== Leaf metabolites of red leaf lettuce seedlings after one day under blue, green, red LED or white fluorescent light ==

Hydroponically grown seedlings of the red leaf lettuce cultivar Banchu Red Fire were moved from white fluorescent light to continuous narrow-band LED light. The LEDs were blue (470 nm), green (510 or 524 nm) or red (680 nm), all at a photon flux of 300 µmol/(m2 s). White fluorescent light at the same intensity served as the comparison. The third leaf was harvested after one day and its small polar metabolites were profiled by gas chromatography–mass spectrometry after trimethylsilyl derivatization.

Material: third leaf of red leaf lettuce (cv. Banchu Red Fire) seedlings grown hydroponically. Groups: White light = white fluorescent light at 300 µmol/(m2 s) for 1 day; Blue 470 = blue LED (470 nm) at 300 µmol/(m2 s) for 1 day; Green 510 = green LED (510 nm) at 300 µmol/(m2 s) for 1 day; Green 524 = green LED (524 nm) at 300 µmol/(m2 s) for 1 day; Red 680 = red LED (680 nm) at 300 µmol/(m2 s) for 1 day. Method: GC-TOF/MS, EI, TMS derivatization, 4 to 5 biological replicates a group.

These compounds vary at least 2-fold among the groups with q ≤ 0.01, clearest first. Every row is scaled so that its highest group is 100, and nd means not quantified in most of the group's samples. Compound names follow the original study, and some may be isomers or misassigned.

Compound	White light	Blue 470	Green 510	Green 524	Red 680
3-Caffeoylquinic acid	79	100	47	23	15
Glyceric acid	38	11	59	100	42
Fructose	52	24	80	97	100
Quercetin	65	100	14	25	11
Galactinol	75	100	65	77	27
2-Oxoglutaric acid	42	34	93	71	100
Aspartic acid	52	100	47	51	28
Shikimic acid	29	28	72	100	97
4-Aminobutyric acid	35	32	53	47	100
Threonic acid-1,4-lactone	68	100	76	48	40
O-Acetylserine	65	100	74	47	57
Isocitric acid	92	100	71	51	40
Glycine	46	52	61	70	100
Aconitic acid	33	44	26	100	53
Nicotinic acid	31	100	36	70	42
Histidine	39	47	56	70	100
Serotonin	74	100	73	46	41
Arginine	36	100	47	60	76

Quercetin and 3-caffeoylquinic acid (chlorogenic acid) are highest under blue light and well below that under green and red. This fits blue light's known induction of phenylpropanoid and flavonoid biosynthesis. Red light gave the highest 4-aminobutyric acid, glycine, histidine and 2-oxoglutaric acid, while shikimic acid is highest under the green 524 nm and red LEDs and lowest under white and blue light.